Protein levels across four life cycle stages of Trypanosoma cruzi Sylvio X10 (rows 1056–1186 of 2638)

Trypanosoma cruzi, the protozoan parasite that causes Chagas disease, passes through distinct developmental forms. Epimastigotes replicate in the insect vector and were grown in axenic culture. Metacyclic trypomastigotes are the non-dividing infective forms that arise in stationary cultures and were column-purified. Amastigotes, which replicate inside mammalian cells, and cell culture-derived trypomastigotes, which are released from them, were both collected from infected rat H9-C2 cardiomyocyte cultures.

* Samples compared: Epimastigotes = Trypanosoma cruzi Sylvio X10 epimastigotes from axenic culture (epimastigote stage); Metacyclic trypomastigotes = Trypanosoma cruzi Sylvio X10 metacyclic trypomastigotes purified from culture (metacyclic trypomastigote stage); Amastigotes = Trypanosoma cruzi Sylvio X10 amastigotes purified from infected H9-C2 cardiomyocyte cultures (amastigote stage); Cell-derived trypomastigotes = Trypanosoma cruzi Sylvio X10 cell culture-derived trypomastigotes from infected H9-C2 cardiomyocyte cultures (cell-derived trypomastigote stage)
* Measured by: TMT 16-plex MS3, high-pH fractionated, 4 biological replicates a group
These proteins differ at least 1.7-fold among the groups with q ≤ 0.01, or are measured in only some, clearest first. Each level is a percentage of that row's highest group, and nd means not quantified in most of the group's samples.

* Tc00.1047053509129.10 Mitochondrial outer membrane protein porin; Epimastigotes = 95, Metacyclic trypomastigotes = 100, Amastigotes = 42, Cell-derived trypomastigotes = 40
* Q8MZQ5 Gp72 protein; Epimastigotes = 23, Metacyclic trypomastigotes = 66, Amastigotes = 100, Cell-derived trypomastigotes = 56
* C4B63_122g18 Putative acyl-CoA binding protein; Epimastigotes = 100, Metacyclic trypomastigotes = 61, Amastigotes = 28, Cell-derived trypomastigotes = 42
* Tc00.1047053509213.70 Ribulose-phosphate 3-epimerase; Epimastigotes = 68, Metacyclic trypomastigotes = 100, Amastigotes = 76, Cell-derived trypomastigotes = 34
* C4B63_2g294 peptidylprolyl isomerase; Epimastigotes = 36, Metacyclic trypomastigotes = 51, Amastigotes = 100, Cell-derived trypomastigotes = 91
* C4B63_51g842c DNA/RNA-binding protein Alba-like domain-containing protein; Epimastigotes = 52, Metacyclic trypomastigotes = 33, Amastigotes = 100, Cell-derived trypomastigotes = 80
* TCDM_02118 RNA-binding protein; Epimastigotes = 100, Metacyclic trypomastigotes = 34, Amastigotes = 36, Cell-derived trypomastigotes = 74
* C4B63_35g99 Flagellar calcium-binding 24 kDa protein; Epimastigotes = 63, Metacyclic trypomastigotes = 100, Amastigotes = 36, Cell-derived trypomastigotes = 29
* Tc00.1047053410923.20 Retrotransposon hot spot (RHS) protein, putative; Epimastigotes = 100, Metacyclic trypomastigotes = 37, Amastigotes = 35, Cell-derived trypomastigotes = 32
* C4B63_61g133 Putative kinesin; Epimastigotes = 24, Metacyclic trypomastigotes = 100, Amastigotes = 48, Cell-derived trypomastigotes = 85
* C3747_12g40 AMMECR1 domain-containing protein; Epimastigotes = 31, Metacyclic trypomastigotes = 57, Amastigotes = 100, Cell-derived trypomastigotes = 64
* TCDM_05753 AAA ATPase; Epimastigotes = 100, Metacyclic trypomastigotes = 29, Amastigotes = 30, Cell-derived trypomastigotes = 39
* C4B63_157g32 Inosine-5'-monophosphate dehydrogenase; Epimastigotes = 75, Metacyclic trypomastigotes = 37, Amastigotes = 100, Cell-derived trypomastigotes = 76
* C4B63_2g70 Uncharacterized protein; Epimastigotes = 100, Metacyclic trypomastigotes = 20, Amastigotes = 68, Cell-derived trypomastigotes = 38
* Tc00.1047053511511.159 Zinc-finger protein, putative; Epimastigotes = 39, Metacyclic trypomastigotes = 35, Amastigotes = 100, Cell-derived trypomastigotes = 49
* TCDM_10179 Trans-sialidase; Epimastigotes = 16, Metacyclic trypomastigotes = 29, Amastigotes = 24, Cell-derived trypomastigotes = 100
* Tc00.1047053511015.20 Ribosomal protein S29, putative; Epimastigotes = 100, Metacyclic trypomastigotes = 36, Amastigotes = 44, Cell-derived trypomastigotes = 99
* ECC02_008601 Hslvu proteolytic protein; Epimastigotes = 100, Metacyclic trypomastigotes = 59, Amastigotes = 31, Cell-derived trypomastigotes = 39
* C4B63_58g144 Tetratricopeptide repeat protein; Epimastigotes = 46, Metacyclic trypomastigotes = 100, Amastigotes = 14, Cell-derived trypomastigotes = 84
* TCDM_02764 Glycosylphosphatidylinositol (GPI) anchor; Epimastigotes = 22, Metacyclic trypomastigotes = 41, Amastigotes = 49, Cell-derived trypomastigotes = 100
* TCDM_09441 Uncharacterized protein; Epimastigotes = 100, Metacyclic trypomastigotes = 33, Amastigotes = 43, Cell-derived trypomastigotes = 29
* Tc00.1047053506247.220 Histidine ammonia-lyase; Epimastigotes = 100, Metacyclic trypomastigotes = 83, Amastigotes = 24, Cell-derived trypomastigotes = 21
* C4B63_251g12 PH domain-containing protein; Epimastigotes = 75, Metacyclic trypomastigotes = 100, Amastigotes = 31, Cell-derived trypomastigotes = 26
* C4B63_83g64 Cytochrome b5 heme-binding domain-containing protein; Epimastigotes = 100, Metacyclic trypomastigotes = 64, Amastigotes = 32, Cell-derived trypomastigotes = 40
* C4B63_47g73 Putative importin beta-1 subunit; Epimastigotes = 39, Metacyclic trypomastigotes = 59, Amastigotes = 100, Cell-derived trypomastigotes = 80
* C4B63_6g537 Putative P27 protein; Epimastigotes = 73, Metacyclic trypomastigotes = 100, Amastigotes = 38, Cell-derived trypomastigotes = 50
* C4B63_56g90 NADH dehydrogenase [ubiquinone] 1 beta subcomplex subunit 11, mitochondrial; Epimastigotes = 100, Metacyclic trypomastigotes = 76, Amastigotes = 33, Cell-derived trypomastigotes = 33
* C4B63_16g273 Putative cysteine proteinase; Epimastigotes = 55, Metacyclic trypomastigotes = 31, Amastigotes = 100, Cell-derived trypomastigotes = 31
* C3747_258g25 Acyl carrier protein; Epimastigotes = 100, Metacyclic trypomastigotes = 61, Amastigotes = 31, Cell-derived trypomastigotes = 31
* Tc00.1047053509065.90 DUF2817 domain-containing protein; Epimastigotes = 81, Metacyclic trypomastigotes = 41, Amastigotes = 25, Cell-derived trypomastigotes = 100
* TCDM_05011 Uncharacterized protein; Epimastigotes = 24, Metacyclic trypomastigotes = 100, Amastigotes = 44, Cell-derived trypomastigotes = 77
* TCDM_08367 Glucose-regulated protein 78; Epimastigotes = 44, Metacyclic trypomastigotes = 33, Amastigotes = 100, Cell-derived trypomastigotes = 100
* TCDM_01297 Heat shock 70 kDa protein; Epimastigotes = 100, Metacyclic trypomastigotes = 32, Amastigotes = 27, Cell-derived trypomastigotes = 41
* C4B63_7g258 Right handed beta helix domain-containing protein; Epimastigotes = 37, Metacyclic trypomastigotes = 100, Amastigotes = 28, Cell-derived trypomastigotes = 67
* C3747_69g114 Uncharacterized protein; Epimastigotes = 19, Metacyclic trypomastigotes = 100, Amastigotes = 34, Cell-derived trypomastigotes = 78
* TCDM_01472 RING-type domain-containing protein; Epimastigotes = 100, Metacyclic trypomastigotes = 65, Amastigotes = 34, Cell-derived trypomastigotes = 93
* C4B63_11g473 DNL-type domain-containing protein; Epimastigotes = 100, Metacyclic trypomastigotes = 30, Amastigotes = 36, Cell-derived trypomastigotes = 49
* Q6Y633 Obg-like ATPase 1; Epimastigotes = 33, Metacyclic trypomastigotes = 32, Amastigotes = 39, Cell-derived trypomastigotes = 100
* C4B63_52g33 ADP/ATP translocase; Epimastigotes = 100, Metacyclic trypomastigotes = 45, Amastigotes = 29, Cell-derived trypomastigotes = 30
* Tc00.1047053511583.40 Tricarboxylate carrier, putative; Epimastigotes = 100, Metacyclic trypomastigotes = 76, Amastigotes = 22, Cell-derived trypomastigotes = 39
* A6N829 Kinetoplast-associated protein Tcp16; Epimastigotes = 100, Metacyclic trypomastigotes = 28, Amastigotes = 69, Cell-derived trypomastigotes = 32
* C3747_32g141 Putative glycerate kinase; Epimastigotes = 100, Metacyclic trypomastigotes = 16, Amastigotes = nd, Cell-derived trypomastigotes = 27
* C4B63_16g105 Coronin; Epimastigotes = 35, Metacyclic trypomastigotes = 43, Amastigotes = 100, Cell-derived trypomastigotes = 58
* Tc00.1047053503823.10 Serine/threonine-protein phosphatase PGAM5, mitochondrial; Epimastigotes = 23, Metacyclic trypomastigotes = 80, Amastigotes = 100, Cell-derived trypomastigotes = 75
* C4B63_55g181 Flagellar Member 3; Epimastigotes = 55, Metacyclic trypomastigotes = 100, Amastigotes = 34, Cell-derived trypomastigotes = 38
* TCDM_00901 Copper homeostasis protein cutC homolog; Epimastigotes = 100, Metacyclic trypomastigotes = 56, Amastigotes = 32, Cell-derived trypomastigotes = 25
* TCDM_05802 Outer dynein arm docking complex protein; Epimastigotes = 22, Metacyclic trypomastigotes = 100, Amastigotes = 24, Cell-derived trypomastigotes = 74
* C4B63_243g4 Present in the outer mitochondrial membrane proteome 37; Epimastigotes = 90, Metacyclic trypomastigotes = 100, Amastigotes = 39, Cell-derived trypomastigotes = 32
* Tc00.1047053507143.10 Signal peptidase complex subunit 3; Epimastigotes = 50, Metacyclic trypomastigotes = 32, Amastigotes = 29, Cell-derived trypomastigotes = 100
* Tc00.1047053506401.220 Electron transfer flavoprotein-ubiquinone oxidoreductase; Epimastigotes = 40, Metacyclic trypomastigotes = 100, Amastigotes = 65, Cell-derived trypomastigotes = 36
* TCDM_03177 Aldehyde dehydrogenase; Epimastigotes = 100, Metacyclic trypomastigotes = 57, Amastigotes = 65, Cell-derived trypomastigotes = 25
* C3747_23g159 Histone H2A; Epimastigotes = 33, Metacyclic trypomastigotes = 46, Amastigotes = 100, Cell-derived trypomastigotes = 35
* C4B63_43g153 Plant heme peroxidase family profile domain-containing protein; Epimastigotes = 100, Metacyclic trypomastigotes = 58, Amastigotes = 35, Cell-derived trypomastigotes = 49
* C4B63_10g522 FACT complex subunit; Epimastigotes = 43, Metacyclic trypomastigotes = 40, Amastigotes = 100, Cell-derived trypomastigotes = 57
* C3747_147g82 C3H1-type domain-containing protein; Epimastigotes = 48, Metacyclic trypomastigotes = 30, Amastigotes = 82, Cell-derived trypomastigotes = 100
* C4B63_40g112 Uncharacterized protein; Epimastigotes = 52, Metacyclic trypomastigotes = 24, Amastigotes = 100, Cell-derived trypomastigotes = 30
* TCDM_07072 tRNA 4-demethylwyosine synthase (AdoMet-dependent); Epimastigotes = 100, Metacyclic trypomastigotes = 34, Amastigotes = 38, Cell-derived trypomastigotes = 80
* Tc00.1047053506513.110 Peptidase T, putative; Epimastigotes = 66, Metacyclic trypomastigotes = 100, Amastigotes = 21, Cell-derived trypomastigotes = 26
* G0Z1N6 Nucleoplasmin-like domain-containing protein; Epimastigotes = 84, Metacyclic trypomastigotes = 37, Amastigotes = 100, Cell-derived trypomastigotes = 47
* C3747_135g34 Uncharacterized protein; Epimastigotes = 100, Metacyclic trypomastigotes = 24, Amastigotes = 32, Cell-derived trypomastigotes = 31
* C4B63_44g188 C2 domain-containing protein; Epimastigotes = 29, Metacyclic trypomastigotes = 100, Amastigotes = 26, Cell-derived trypomastigotes = 62
* ECC02_006587 Adenosine monophosphate deaminase; Epimastigotes = 33, Metacyclic trypomastigotes = 100, Amastigotes = 20, Cell-derived trypomastigotes = 63
* Tc00.1047053506649.50 Cytochrome c oxidase assembly factor, putative; Epimastigotes = 30, Metacyclic trypomastigotes = 80, Amastigotes = 100, Cell-derived trypomastigotes = 44
* TCDM_00629 Pumilio; Epimastigotes = 100, Metacyclic trypomastigotes = 21, Amastigotes = 23, Cell-derived trypomastigotes = 43
* C4B63_55g174 Prohibitin; Epimastigotes = 58, Metacyclic trypomastigotes = 100, Amastigotes = 78, Cell-derived trypomastigotes = 41
* ECC02_005897 Uncharacterized protein; Epimastigotes = 55, Metacyclic trypomastigotes = 100, Amastigotes = 26, Cell-derived trypomastigotes = 65
* TCDM_03193 Clathrin heavy chain; Epimastigotes = 42, Metacyclic trypomastigotes = 46, Amastigotes = 100, Cell-derived trypomastigotes = 47
* C4B63_51g86 C2 domain-containing protein; Epimastigotes = 23, Metacyclic trypomastigotes = 100, Amastigotes = 45, Cell-derived trypomastigotes = 82
* Tc00.1047053507951.160 Succinate dehydrogenase flavoprotein subunit; Epimastigotes = 69, Metacyclic trypomastigotes = 100, Amastigotes = 26, Cell-derived trypomastigotes = 36
* TCDM_00158 6-phosphogluconate dehydrogenase, decarboxylating; Epimastigotes = 44, Metacyclic trypomastigotes = 100, Amastigotes = 58, Cell-derived trypomastigotes = 34
* C4B63_52g157 Serine hydroxymethyltransferase; Epimastigotes = 100, Metacyclic trypomastigotes = 74, Amastigotes = 29, Cell-derived trypomastigotes = 58
* C3747_133g46 Paralyzed flagella protein 16; Epimastigotes = 19, Metacyclic trypomastigotes = 100, Amastigotes = 25, Cell-derived trypomastigotes = 79
* Tc00.1047053511899.40 2-amino-3-ketobutyrate coenzyme A ligase, putative; Epimastigotes = 100, Metacyclic trypomastigotes = 46, Amastigotes = 20, Cell-derived trypomastigotes = 62
* C4B63_70g48 Putative cystathionine beta-synthase; Epimastigotes = 100, Metacyclic trypomastigotes = 52, Amastigotes = nd, Cell-derived trypomastigotes = 15
* TCDM_04294 Uncharacterized protein; Epimastigotes = 43, Metacyclic trypomastigotes = 61, Amastigotes = 19, Cell-derived trypomastigotes = 100
* C4B63_28g48 Putative transcription elongation factor; Epimastigotes = 35, Metacyclic trypomastigotes = 41, Amastigotes = 100, Cell-derived trypomastigotes = 70
* ECC02_007511 arginine--tRNA ligase; Epimastigotes = 100, Metacyclic trypomastigotes = 48, Amastigotes = 34, Cell-derived trypomastigotes = 65
* C4B63_69g57 Putative UMP-CMP kinase, mitochondrial; Epimastigotes = 89, Metacyclic trypomastigotes = 100, Amastigotes = 32, Cell-derived trypomastigotes = 32
* TCDM_08578 Acetyl-CoA carboxylase; Epimastigotes = 100, Metacyclic trypomastigotes = 48, Amastigotes = 40, Cell-derived trypomastigotes = 37
* C4B63_55g27 Uncharacterized protein; Epimastigotes = 76, Metacyclic trypomastigotes = 86, Amastigotes = 100, Cell-derived trypomastigotes = 21
* p23B p23B protein; Epimastigotes = 100, Metacyclic trypomastigotes = 35, Amastigotes = 50, Cell-derived trypomastigotes = 58
* Tc00.1047053507677.50 Uncharacterized protein; Epimastigotes = 65, Metacyclic trypomastigotes = 35, Amastigotes = 100, Cell-derived trypomastigotes = 65
* C3747_2g537 Glycylpeptide N-tetradecanoyltransferase; Epimastigotes = 100, Metacyclic trypomastigotes = 74, Amastigotes = 38, Cell-derived trypomastigotes = 51
* TCDM_08190 Uncharacterized protein; Epimastigotes = 30, Metacyclic trypomastigotes = 100, Amastigotes = 17, Cell-derived trypomastigotes = 68
* TCDM_04247 Peroxisomal membrane protein PEX14; Epimastigotes = 100, Metacyclic trypomastigotes = 38, Amastigotes = 30, Cell-derived trypomastigotes = 37
* C3747_359g8 Putative syntaxin; Epimastigotes = 73, Metacyclic trypomastigotes = 58, Amastigotes = 100, Cell-derived trypomastigotes = 34
* C4B63_70g95 Putative 14-3-3 protein 2; Epimastigotes = 46, Metacyclic trypomastigotes = 38, Amastigotes = 65, Cell-derived trypomastigotes = 100
* C3747_96g14 Uncharacterized protein; Epimastigotes = 63, Metacyclic trypomastigotes = 29, Amastigotes = 100, Cell-derived trypomastigotes = 75
* TCDM_08833 ODAD1 central coiled coil region domain-containing protein; Epimastigotes = 37, Metacyclic trypomastigotes = 100, Amastigotes = 25, Cell-derived trypomastigotes = 98
* Tc00.1047053504181.20 40S ribosomal protein S23, putative; Epimastigotes = 94, Metacyclic trypomastigotes = 35, Amastigotes = 51, Cell-derived trypomastigotes = 100
* Tc00.1047053508153.400 non-specific serine/threonine protein kinase; Epimastigotes = 41, Metacyclic trypomastigotes = 74, Amastigotes = 100, Cell-derived trypomastigotes = 81
* C3747_76g227 Large ribosomal subunit protein bL20c; Epimastigotes = 100, Metacyclic trypomastigotes = 43, Amastigotes = 31, Cell-derived trypomastigotes = 43
* Tc00.1047053505843.24 Succinate dehydrogenase, putative; Epimastigotes = 37, Metacyclic trypomastigotes = 89, Amastigotes = 100, Cell-derived trypomastigotes = 88
* C4B63_31g119 Putative trans-sialidase, Group II; Epimastigotes = nd, Metacyclic trypomastigotes = 19, Amastigotes = 100, Cell-derived trypomastigotes = nd
* TCDM_00644 RRM domain-containing protein; Epimastigotes = 41, Metacyclic trypomastigotes = 62, Amastigotes = 100, Cell-derived trypomastigotes = 41
* C4B63_248g14 Glucose-6-phosphate isomerase; Epimastigotes = 38, Metacyclic trypomastigotes = 100, Amastigotes = 77, Cell-derived trypomastigotes = 93
* TCDM_08354 EF-hand domain-containing protein; Epimastigotes = 66, Metacyclic trypomastigotes = 100, Amastigotes = 17, Cell-derived trypomastigotes = 77
* C4B63_8g500 sphingosine kinase; Epimastigotes = 100, Metacyclic trypomastigotes = 27, Amastigotes = nd, Cell-derived trypomastigotes = 21
* Tc00.1047053506435.420 EF-hand domain-containing protein; Epimastigotes = 39, Metacyclic trypomastigotes = 100, Amastigotes = 23, Cell-derived trypomastigotes = 75
* TCDM_06595 Tyrosine aminotransferase; Epimastigotes = 100, Metacyclic trypomastigotes = 64, Amastigotes = 21, Cell-derived trypomastigotes = 21
* ECC02_000358 Zinc finger CCCH domain-containing protein 47; Epimastigotes = 100, Metacyclic trypomastigotes = 29, Amastigotes = 37, Cell-derived trypomastigotes = 49
* Tc00.1047053511585.20 RNA ligase (ATP); Epimastigotes = 100, Metacyclic trypomastigotes = 44, Amastigotes = 32, Cell-derived trypomastigotes = 36
* C3747_324g15 Methyltransferase type 11 domain-containing protein; Epimastigotes = 100, Metacyclic trypomastigotes = 80, Amastigotes = 30, Cell-derived trypomastigotes = 50
* C4B63_18g172 Dynein heavy chain; Epimastigotes = 100, Metacyclic trypomastigotes = 51, Amastigotes = 33, Cell-derived trypomastigotes = 41
* C3747_47g242 Putative oxidoreductase; Epimastigotes = 42, Metacyclic trypomastigotes = 100, Amastigotes = 82, Cell-derived trypomastigotes = 31
* Tc00.1047053504045.120 Mitochondrial RNA binding complex 1 subunit; Epimastigotes = 29, Metacyclic trypomastigotes = 51, Amastigotes = 91, Cell-derived trypomastigotes = 100
* TCDM_07343 Flagellar attachment zone protein 1; Epimastigotes = 39, Metacyclic trypomastigotes = 93, Amastigotes = 100, Cell-derived trypomastigotes = 71
* Tc00.1047053510101.70 Pretranslocation protein, alpha subunit, putative; Epimastigotes = 24, Metacyclic trypomastigotes = 32, Amastigotes = 56, Cell-derived trypomastigotes = 100
* TCDM_09350 ATP-dependent Clp protease subunit; Epimastigotes = 31, Metacyclic trypomastigotes = 41, Amastigotes = 100, Cell-derived trypomastigotes = 35
* Tc00.1047053506739.40 Uncharacterized protein; Epimastigotes = 100, Metacyclic trypomastigotes = 95, Amastigotes = 32, Cell-derived trypomastigotes = 47
* Tc00.1047053508503.20 Cytochrome c oxidase subunit V, putative; Epimastigotes = 46, Metacyclic trypomastigotes = 100, Amastigotes = 53, Cell-derived trypomastigotes = 37
* C3747_20g38 Tetratricopeptide repeat protein 29; Epimastigotes = 22, Metacyclic trypomastigotes = 100, Amastigotes = 39, Cell-derived trypomastigotes = 70
* C4B63_84g75 Uncharacterized protein; Epimastigotes = 50, Metacyclic trypomastigotes = 100, Amastigotes = 17, Cell-derived trypomastigotes = 57
* C3747_193g57 Solanesyl-diphosphate synthase; Epimastigotes = 100, Metacyclic trypomastigotes = 22, Amastigotes = 47, Cell-derived trypomastigotes = 24
* C4B63_16g148 Putative vesicle transport v-SNARE 11; Epimastigotes = 44, Metacyclic trypomastigotes = 36, Amastigotes = 100, Cell-derived trypomastigotes = 29
* TCDM_00204 Uncharacterized protein; Epimastigotes = 100, Metacyclic trypomastigotes = 47, Amastigotes = 32, Cell-derived trypomastigotes = 34
* TCDM_07278 Dihydrolipoamide acetyltransferase component of pyruvate dehydrogenase complex; Epimastigotes = 63, Metacyclic trypomastigotes = 100, Amastigotes = 95, Cell-derived trypomastigotes = 37
* TCDM_07459 Cilia- and flagella-associated protein 52; Epimastigotes = 29, Metacyclic trypomastigotes = 100, Amastigotes = 57, Cell-derived trypomastigotes = 94
* C3747_176g64 Putative ribonucleoprotein p18, mitochondrial; Epimastigotes = 41, Metacyclic trypomastigotes = 90, Amastigotes = 100, Cell-derived trypomastigotes = 47
* TCDM_06211 Uncharacterized protein; Epimastigotes = 62, Metacyclic trypomastigotes = 100, Amastigotes = 26, Cell-derived trypomastigotes = 73
* C4B63_2g436 Present in the outer mitochondrial membrane proteome 11; Epimastigotes = 86, Metacyclic trypomastigotes = 100, Amastigotes = 38, Cell-derived trypomastigotes = 45
* TCDM_08436 Peroxisome targeting signal 1 receptor; Epimastigotes = 100, Metacyclic trypomastigotes = 39, Amastigotes = 38, Cell-derived trypomastigotes = 41
* C3747_19g126 Putative NADH dehydrogenase; Epimastigotes = 100, Metacyclic trypomastigotes = 40, Amastigotes = 23, Cell-derived trypomastigotes = 32
* C4B63_241g7 Putative ribonuclease inhibitor-like protein; Epimastigotes = 60, Metacyclic trypomastigotes = 100, Amastigotes = 25, Cell-derived trypomastigotes = 51
* C3747_1g70 ADP-ribosylation factor; Epimastigotes = 35, Metacyclic trypomastigotes = 43, Amastigotes = 99, Cell-derived trypomastigotes = 100
* TCDM_00325 Phosphatidylinositol-4-phosphate 5-kinase; Epimastigotes = 21, Metacyclic trypomastigotes = 90, Amastigotes = 29, Cell-derived trypomastigotes = 100
* MOQ_002274 Crooked neck; Epimastigotes = 100, Metacyclic trypomastigotes = 44, Amastigotes = 34, Cell-derived trypomastigotes = 41
* C4B63_22g312 Phosphoglycerate kinase; Epimastigotes = 38, Metacyclic trypomastigotes = 60, Amastigotes = 60, Cell-derived trypomastigotes = 100
* C4B63_18g1141c Paraflagellar rod component; Epimastigotes = 25, Metacyclic trypomastigotes = 100, Amastigotes = 49, Cell-derived trypomastigotes = 77
* C4B63_58g50 DNA topoisomerase; Epimastigotes = 80, Metacyclic trypomastigotes = 35, Amastigotes = 100, Cell-derived trypomastigotes = 60
* C3747_111g160 LIM zinc-binding domain-containing protein; Epimastigotes = 26, Metacyclic trypomastigotes = 100, Amastigotes = 27, Cell-derived trypomastigotes = 70